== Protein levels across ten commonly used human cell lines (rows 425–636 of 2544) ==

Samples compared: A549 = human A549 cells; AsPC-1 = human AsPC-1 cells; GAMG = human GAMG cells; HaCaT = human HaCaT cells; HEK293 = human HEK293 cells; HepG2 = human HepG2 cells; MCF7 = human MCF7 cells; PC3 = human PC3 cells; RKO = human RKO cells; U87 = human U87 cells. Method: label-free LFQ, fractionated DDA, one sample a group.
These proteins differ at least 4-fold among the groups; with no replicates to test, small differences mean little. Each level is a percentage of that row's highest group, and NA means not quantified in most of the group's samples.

gene_name,protein,A549,AsPC-1,GAMG,HaCaT,HEK293,HepG2,MCF7,PC3,RKO,U87
PEG10,Retrotransposon-derived protein PEG10,8,5,13,2,38,100,NA,10,NA,17
ENO2,Gamma-enolase,37,7,56,8,7,30,10,100,55,84
CYRIB,CYFIP-related Rac1 interactor B,76,51,42,47,26,28,35,100,62,20
NCCRP1,F-box only protein 50,<1,100,NA,1,NA,<1,NA,NA,<1,NA
SLC25A6,ADP/ATP translocase 3,64,67,100,22,53,70,53,79,28,4
PPIF,"Peptidyl-prolyl cis-trans isomerase F, mitochondrial",15,15,23,31,25,78,16,100,27,34
KPNA2,Importin subunit alpha-1,73,100,73,79,89,13,75,74,82,50
PEG3,Paternally-expressed gene 3 protein,NA,NA,NA,6,10,100,NA,NA,NA,NA
GLRX,Glutaredoxin-1,43,2,7,<1,<1,29,NA,35,100,36
NNMT,Nicotinamide N-methyltransferase,100,89,49,NA,<1,NA,NA,<1,NA,8
GPD2,"Glycerol-3-phosphate dehydrogenase, mitochondrial",58,100,25,72,23,NA,51,71,52,82
CRYBG1,Beta/gamma crystallin domain-containing protein 1,NA,68,26,91,NA,9,9,14,NA,100
CARHSP1,Calcium-regulated heat-stable protein 1,48,57,50,37,35,100,43,33,18,61
A0A140VKE1,UTP--glucose-1-phosphate uridylyltransferase,82,100,62,55,24,83,50,66,37,63
IFI16,Gamma-interferon-inducible protein 16,2,73,19,79,NA,NA,NA,2,100,87
UBE2O,(E3-independent) E2 ubiquitin-conjugating enzyme,36,37,54,21,46,39,31,100,21,31
CPVL,Probable serine carboxypeptidase CPVL,NA,2,<1,NA,45,100,NA,6,3,NA
PEPD,Xaa-Pro dipeptidase,100,58,15,14,38,75,31,64,25,76
FERMT2,Fermitin family homolog 2,26,18,26,10,23,28,20,100,6,29
ARHGAP1,Rho GTPase-activating protein 1,54,42,75,88,13,40,84,50,36,100
APOE,Apolipoprotein E,NA,7,NA,NA,NA,100,<1,<1,NA,<1
PPP1R13L,RelA-associated inhibitor,12,100,23,46,3,5,43,21,NA,NA
CENTG1,,100,7,39,33,<1,3,12,94,37,64
LACTB2,Endoribonuclease LACTB2,100,17,24,24,19,17,20,75,32,31
CTSA,Lysosomal protective protein,30,8,27,18,6,100,34,20,12,33
STARD10,START domain-containing protein 10,NA,2,NA,2,NA,28,100,2,<1,NA
PPFIBP1,Liprin-beta-1,22,19,32,39,9,13,11,27,28,100
DPP4,Dipeptidyl peptidase 4,NA,NA,NA,NA,NA,100,NA,20,NA,9
TUBA4A,Tubulin alpha-4A chain,100,35,90,85,<1,3,2,26,24,44
SLC16A3,Monocarboxylate transporter 4,19,62,92,6,NA,100,3,87,27,5
ROCK2,Rho-associated protein kinase 2,71,35,46,28,31,100,24,69,34,36
TNS3,Tensin-3,100,20,55,25,2,42,1,37,NA,<1
CALB2,Calretinin,1,78,6,4,<1,NA,NA,<1,100,11
TRIM33,E3 ubiquitin-protein ligase TRIM33,11,15,15,13,26,20,100,12,21,5
H0YC42,Tumor protein D52,53,46,17,30,30,23,55,100,57,14
ABCF2,ATP-binding cassette sub-family F member 2,78,83,61,57,49,24,100,60,100,69
NCEH1,Neutral cholesterol ester hydrolase 1,31,57,100,20,<1,45,10,98,2,62
TTLL12,Tubulin--tyrosine ligase-like protein 12,27,55,23,100,77,63,73,29,54,30
GLDC,"Glycine dehydrogenase (decarboxylating), mitochondrial",14,33,NA,NA,11,100,NA,1,NA,<1
CUL2,Cullin-2,22,22,25,35,46,31,37,100,30,43
MARCKSL1,MARCKS-related protein,19,18,NA,7,67,37,48,100,61,2
SUCLG2,"Succinate--CoA ligase [GDP-forming] subunit beta, mitochondrial",79,40,57,36,49,100,61,53,21,96
MANF,Mesencephalic astrocyte-derived neurotrophic factor,37,39,76,22,26,75,35,100,48,57
ITPR2,"Inositol 1,4,5-trisphosphate-gated calcium channel ITPR2",5,4,27,6,22,100,3,1,41,4
MISP,Mitotic interactor and substrate of PLK1,100,52,6,96,NA,<1,57,26,NA,9
SCRN1,Secernin-1,57,66,100,47,22,68,67,61,NA,79
RAD50,DNA repair protein RAD50,79,73,100,63,81,77,50,21,23,37
ATP2B1,Plasma membrane calcium-transporting ATPase 1,100,34,35,23,32,54,31,54,13,77
TST,Thiosulfate sulfurtransferase,63,36,10,37,15,100,57,27,17,2
EPS8L2,Epidermal growth factor receptor kinase substrate 8-like protein 2,65,77,12,100,<1,69,49,53,7,5
DCXR,L-xylulose reductase,8,38,5,26,21,100,54,8,5,7
PCYOX1,Prenylcysteine oxidase 1,53,50,31,33,18,100,31,32,16,27
H1-4,Histone H1.4,34,49,27,27,44,100,17,73,38,42
ITGAV,Integrin alpha-V,100,15,40,16,6,29,24,8,2,41
DNAJB11,DnaJ homolog subfamily B member 11,35,51,45,59,36,100,74,55,4,43
CBS,Cystathionine beta-synthase,3,33,<1,7,67,41,100,NA,NA,2
HMGB3,High mobility group protein B3,100,54,30,23,47,39,67,28,24,22
IRF6,Interferon regulatory factor 6,NA,35,NA,100,NA,NA,<1,NA,NA,NA
HPGD,15-hydroxyprostaglandin dehydrogenase [NAD(+)],100,NA,NA,6,<1,NA,<1,34,NA,NA
A0A096LPI6,,34,35,38,34,100,67,72,74,21,45
PSIP1,PC4 and SFRS1-interacting protein,56,40,53,17,100,35,38,34,67,27
NUP210,Nuclear pore membrane glycoprotein 210,69,97,NA,21,27,71,100,47,37,NA
ACY1,Aminoacylase-1,10,12,5,20,12,100,18,19,24,20
POP1,Ribonucleases P/MRP protein subunit POP1,34,32,26,34,48,21,42,33,100,29
PLOD3,Multifunctional procollagen lysine hydroxylase and glycosyltransferase LH3,34,45,62,53,18,72,100,42,37,55
RPGRIP1,X-linked retinitis pigmentosa GTPase regulator-interacting protein 1,61,28,37,24,<1,2,11,100,35,78
GNL3,Guanine nucleotide-binding protein-like 3,41,60,37,37,100,76,34,29,67,22
ARHGEF2,Rho guanine nucleotide exchange factor 2,17,56,39,40,29,23,21,26,39,100
CFL2,Cofilin-2,50,21,68,7,44,100,12,89,29,61
PPA2,"Inorganic pyrophosphatase 2, mitochondrial",72,49,24,47,57,55,81,78,48,100
SAMHD1,Deoxynucleoside triphosphate triphosphohydrolase SAMHD1,23,91,39,24,45,100,23,60,51,15
STEAP4,Metalloreductase STEAP4,NA,100,NA,<1,NA,NA,NA,NA,NA,NA
PCBD1,Pterin-4-alpha-carbinolamine dehydratase,86,28,5,28,10,48,36,100,58,16
ITPR3,"Inositol 1,4,5-trisphosphate-gated calcium channel ITPR3",59,100,80,53,22,23,51,82,98,48
ARHGDIB,Rho GDP-dissociation inhibitor 2,NA,100,NA,93,NA,NA,NA,<1,NA,NA
ACSL5,Long-chain-fatty-acid--CoA ligase 5,<1,6,<1,NA,NA,100,NA,NA,<1,NA
DYNC1LI2,Cytoplasmic dynein 1 light intermediate chain 2,44,53,42,47,22,38,31,48,29,100
CMBL,Carboxymethylenebutenolidase homolog,14,52,29,NA,41,26,1,100,35,24
ALDH6A1,"Methylmalonate-semialdehyde/malonate-semialdehyde dehydrogenase [acylating], mitochondrial",19,9,6,12,10,100,54,11,6,27
PCYT2,Ethanolamine-phosphate cytidylyltransferase,8,14,28,15,6,100,12,13,10,27
LTB4DH,,100,47,57,24,7,10,9,20,19,34
CTSC,Dipeptidyl peptidase 1,26,25,2,30,14,100,16,30,17,11
PIN4,Peptidyl-prolyl cis-trans isomerase NIMA-interacting 4,35,14,24,21,100,25,28,21,7,19
ME1,NADP-dependent malic enzyme,100,35,43,31,24,<1,60,66,<1,NA
SERPINB13,SERPINB13 protein,NA,30,NA,100,NA,NA,NA,NA,NA,<1
PDLIM4,PDZ and LIM domain protein 4,NA,NA,100,49,2,<1,NA,29,NA,NA
MCCC2,"Methylcrotonoyl-CoA carboxylase beta chain, mitochondrial",38,27,28,28,24,79,100,18,38,26
MPST,3-mercaptopyruvate sulfurtransferase,48,38,18,17,26,100,22,21,36,10
FHOD1,FH1/FH2 domain-containing protein 1,23,20,25,8,11,12,40,16,20,100
PDIA5,Protein disulfide-isomerase A5,13,20,22,9,13,100,45,32,<1,19
RPL22L1,Ribosomal protein eL22-like,8,<1,11,4,2,<1,7,NA,100,38
PALM2AKAP2,PALM2 and AKAP2 fusion,3,21,61,26,17,5,1,38,15,100
ALDH3A2,Aldehyde dehydrogenase family 3 member A2,100,29,22,60,20,75,38,74,18,23
CPD,Carboxypeptidase D,45,15,30,10,22,100,14,10,16,30
ECI1,"Enoyl-CoA delta isomerase 1, mitochondrial",52,69,14,62,61,100,40,33,26,35
TNFAIP2,Tumor necrosis factor alpha-induced protein 2,47,100,37,18,<1,NA,NA,1,2,<1
XPO5,Exportin-5,48,81,51,67,92,85,100,39,61,24
GCLC,Glutamate--cysteine ligase catalytic subunit,100,23,27,27,16,52,16,32,16,20
SULT1A1,Sulfotransferase 1A1,NA,<1,NA,NA,<1,100,5,NA,NA,NA
STAT3,Signal transducer and activator of transcription 3,67,100,57,44,14,58,46,<1,23,31
TGFBI,Transforming growth factor-beta-induced protein ig-h3,9,1,100,12,NA,1,NA,NA,NA,8
INF2,Inverted formin-2,100,49,34,83,19,13,95,59,17,61
TP53I3,Quinone oxidoreductase PIG3,100,22,NA,1,NA,28,8,13,8,9
TPM2,Tropomyosin 2,100,93,78,20,4,<1,30,NA,2,4
GDA,Guanine deaminase,11,100,1,3,NA,NA,NA,NA,NA,NA
ASAH1,ceramidase,45,11,14,22,13,100,22,24,8,36
EML2,Echinoderm microtubule-associated protein-like 2,11,100,<1,38,13,8,54,15,<1,19
HSP90AB2P,Putative heat shock protein HSP 90-beta 2,7,<1,100,NA,NA,NA,2,97,84,78
SULT2A1,Sulfotransferase 2A1,NA,<1,NA,NA,NA,100,NA,NA,NA,NA
OCIAD2,OCIA domain-containing protein 2,27,13,54,33,<1,NA,13,37,63,100
MYDGF,Myeloid-derived growth factor,24,20,74,35,34,95,32,100,47,56
TES,Testin,46,40,NA,86,44,23,26,100,8,NA
ETHE1,"Persulfide dioxygenase ETHE1, mitochondrial",45,100,25,36,8,54,29,44,46,74
PDHX,"Pyruvate dehydrogenase protein X component, mitochondrial",19,12,22,26,29,100,21,26,21,20
SLC1A5,Neutral amino acid transporter B(0),43,100,37,52,69,89,41,22,59,73
H1-10,Histone H1.10,47,73,16,79,95,100,83,16,45,22
CPLX2,Complexin-2,100,NA,NA,NA,<1,6,NA,NA,NA,NA
FKBP10,Peptidyl-prolyl cis-trans isomerase FKBP10,58,27,28,NA,57,71,100,22,29,56
SMARCC1,SWI/SNF complex subunit SMARCC1,31,40,42,41,100,63,44,30,23,27
FBXO2,F-box only protein 2,2,47,2,<1,<1,100,<1,20,NA,NA
FHL1,Four and a half LIM domains protein 1,14,2,50,NA,100,NA,2,83,NA,7
GCLM,Glutamate--cysteine ligase regulatory subunit,100,32,61,51,23,24,9,25,19,17
PDLIM7,PDZ and LIM domain protein 7,70,61,100,70,19,20,43,83,57,60
ME2,"NAD-dependent malic enzyme, mitochondrial",47,25,31,66,29,37,15,26,100,39
PKP2,Plakophilin-2,10,84,2,100,10,63,28,17,7,NA
CAMK2D,Calcium/calmodulin-dependent protein kinase type II subunit delta,30,10,23,4,16,30,16,29,8,100
LPP,Lipoma-preferred partner,100,47,64,42,16,61,42,36,25,62
PTPRF,Receptor-type tyrosine-protein phosphatase F,5,100,10,8,29,24,17,4,7,NA
SVIL,Supervillin,29,39,14,100,16,10,21,21,2,72
ABCC1,Multidrug resistance-associated protein 1,100,19,34,24,9,30,18,12,12,8
ITGA5,Integrin alpha-5,10,2,24,<1,4,NA,5,4,9,100
COL12A1,Collagen alpha-1(XII) chain,3,100,5,26,NA,3,NA,4,3,<1
MYO6,Unconventional myosin-VI,36,85,42,100,67,18,99,29,17,13
GLG1,Golgi apparatus protein 1,45,27,26,40,16,100,98,14,19,36
SCD,Stearoyl-CoA desaturase,13,44,40,38,20,35,100,5,25,21
PDCD4,Programmed cell death protein 4,23,11,5,19,100,33,25,11,12,13
NIPSNAP1,Protein NipSnap homolog 1,54,29,8,40,29,100,91,26,21,21
SPR,Sepiapterin reductase,100,34,33,25,9,59,55,52,64,27
DSG2,Desmoglein-2,46,72,18,100,20,46,56,11,12,3
IGF2BP3,Insulin-like growth factor 2 mRNA-binding protein 3,68,100,95,60,81,88,NA,19,22,90
ACSF2,"Medium-chain acyl-CoA ligase ACSF2, mitochondrial",23,31,2,11,3,100,46,32,5,14
CAVIN3,Caveolae-associated protein 3,16,4,24,100,NA,NA,NA,NA,1,99
CPPED1,Serine/threonine-protein phosphatase CPPED1,28,24,15,NA,7,100,7,14,15,32
RBM3,RNA-binding protein 3,96,70,79,80,58,23,100,80,48,50
LYAR,Cell growth-regulating nucleolar protein,24,37,76,41,85,95,56,54,100,74
MYLK,"Myosin light chain kinase, smooth muscle",11,4,100,6,3,12,4,9,11,37
MGST1,Microsomal glutathione S-transferase 1,98,54,68,NA,<1,48,24,29,54,100
SCFD1,Sec1 family domain-containing protein 1,44,29,28,46,33,100,51,43,15,37
MEX3D,RNA-binding protein MEX3D,34,1,82,96,100,<1,54,14,94,NA
SEC23B,Protein transport protein Sec23B,33,59,59,41,26,20,60,100,47,45
MDC1,Mediator of DNA damage checkpoint protein 1,23,38,46,37,100,29,44,36,59,30
GAA,Lysosomal alpha-glucosidase,48,9,4,5,9,100,69,47,20,5
TYMS,Thymidylate synthase,18,77,100,17,55,4,27,77,63,41
PALLD,Palladin,100,89,60,15,18,NA,4,29,11,16
GLB1,Beta-galactosidase,37,13,12,12,16,100,32,20,11,48
GFUS,GDP-L-fucose synthase,29,43,16,31,14,24,47,100,48,19
SEC63,Translocation protein SEC63 homolog,38,62,62,59,85,100,58,53,<1,54
RRM1,Ribonucleoside-diphosphate reductase large subunit,77,35,38,86,81,13,97,63,100,62
RNPEPL1,Aminopeptidase RNPEPL1,49,NA,NA,38,NA,<1,37,100,46,NA
MTHFD2,"Bifunctional methylenetetrahydrofolate dehydrogenase/cyclohydrolase, mitochondrial",39,58,17,15,45,100,30,24,53,41
PBK,Lymphokine-activated killer T-cell-originated protein kinase,37,26,100,60,31,6,26,36,63,45
PNPO,Pyridoxine-5'-phosphate oxidase,75,41,19,61,71,100,66,73,31,63
CSTA,Cystatin-A,2,100,NA,58,<1,12,<1,<1,NA,26
TM9SF4,Transmembrane 9 superfamily member 4,30,32,45,37,16,100,47,44,17,70
BCAT1,"Branched-chain-amino-acid aminotransferase, cytosolic",NA,33,NA,9,23,39,NA,NA,NA,100
UHRF1,E3 ubiquitin-protein ligase UHRF1,23,31,23,49,100,4,41,39,59,28
ATP1B1,Sodium/potassium-transporting ATPase subunit beta-1,52,43,30,29,8,100,32,36,11,11
HEXB,Beta-hexosaminidase subunit beta,51,19,51,41,33,100,75,19,19,50
OXCT1,"Succinyl-CoA:3-ketoacid coenzyme A transferase 1, mitochondrial",1,62,34,29,7,NA,3,24,100,89
LRPAP1,Alpha-2-macroglobulin receptor-associated protein,34,25,95,27,28,100,57,68,87,55
SPRY4,Protein sprouty homolog 4,NA,NA,NA,NA,NA,37,NA,30,100,4
DNPEP,Aspartyl aminopeptidase,36,40,67,55,20,76,100,63,51,89
PECI,Enoyl-CoA delta isomerase 2,31,38,38,29,34,100,23,76,36,40
ISYNA1,Inositol-3-phosphate synthase 1,28,57,NA,28,100,31,83,17,NA,17
DOCK10,Dedicator of cytokinesis protein 10,16,2,100,2,3,NA,3,16,1,40
KIF4A,Chromosome-associated kinesin KIF4A,43,51,100,43,48,22,43,52,43,46
ERGIC1,Endoplasmic reticulum-Golgi intermediate compartment protein 1,100,58,67,22,9,47,59,51,19,61
NMES1,Normal mucosa of esophagus-specific gene 1 protein,3,100,NA,<1,<1,NA,<1,<1,NA,NA
IFITM3,Interferon-induced transmembrane protein 3,3,100,35,20,2,30,37,21,29,4
SMARCA4,SWI/SNF-related matrix-associated actin-dependent regulator of chromatin subfamily A member 4,17,72,14,57,100,59,72,60,53,55
SLC38A2,Sodium-coupled neutral amino acid symporter 2,10,24,16,9,6,100,12,31,22,15
OPLAH,5-oxoprolinase,13,18,NA,7,NA,52,6,31,100,NA
AFDN,Afadin,23,38,27,28,96,100,30,12,20,27
CNN2,Calponin-2,81,73,59,100,6,41,39,45,52,28
PACSIN3,Protein kinase C and casein kinase substrate in neurons protein 3,24,78,15,100,32,87,68,26,24,17
S100A7,Protein S100-A7,NA,100,2,<1,NA,NA,<1,<1,NA,NA
BAG2,BAG family molecular chaperone regulator 2,56,56,62,14,66,75,15,48,100,63
GOLGA4,Golgin subfamily A member 4,61,25,52,46,30,49,38,89,46,100
HMGA2,High mobility group protein HMGI-C,9,8,22,8,14,100,NA,12,14,58
SLC12A2,Solute carrier family 12 member 2,100,51,21,31,22,6,42,73,24,15
PFN2,Profilin,58,59,100,2,41,31,72,51,26,79
TIMM13,Mitochondrial import inner membrane translocase subunit Tim13,48,47,22,36,100,68,45,58,32,32
CPT1A,"Carnitine O-palmitoyltransferase 1, liver isoform",56,90,36,90,5,35,100,56,16,50
SLC16A1,Monocarboxylate transporter 1,18,64,26,33,73,100,32,45,48,19
TMED5,Transmembrane emp24 domain-containing protein 5,35,40,26,23,34,100,22,40,33,34
DNM1,Dynamin-1,100,NA,2,7,8,NA,<1,8,<1,12
CD59,CD59 glycoprotein,53,25,61,27,7,31,45,100,15,43
FHL2,Four and a half LIM domains protein 2,36,40,76,42,8,1,4,34,100,58
ARID3A,AT-rich interactive domain-containing protein 3A,<1,<1,NA,NA,5,100,<1,NA,<1,NA
SACM1L,Phosphatidylinositol-3-phosphatase SAC1,22,39,58,26,39,47,18,100,32,55
LAMB1,Laminin subunit beta-1,48,47,66,8,15,100,22,31,13,29
HIBCH,"3-hydroxyisobutyryl-CoA hydrolase, mitochondrial",37,40,19,60,28,100,34,23,4,34
SLC39A14,Metal cation symporter ZIP14,6,4,21,9,4,100,5,14,17,22
GPAM,"Glycerol-3-phosphate acyltransferase 1, mitochondrial",52,1,3,26,<1,100,10,27,16,10
SLC27A2,Long-chain fatty acid transport protein 2,100,42,<1,49,3,23,13,NA,11,1
MACROH2A2,Core histone macro-H2A.2,56,34,17,47,59,100,54,49,40,4
TYMP,Thymidine phosphorylase,12,100,NA,39,NA,9,NA,19,18,5
B4DXB9,"Serine--tRNA ligase, mitochondrial",87,61,21,31,50,100,41,27,24,41
NUDCD1,NudC domain-containing protein 1,61,64,41,32,24,47,98,66,100,39
FAM114A1,Protein NOXP20,46,7,82,10,3,24,7,37,11,100
PLCG1,Phosphoinositide phospholipase C,22,20,63,20,45,45,100,61,75,60
WDHD1,WD repeat and HMG-box DNA-binding protein 1,47,70,39,61,67,15,55,100,54,42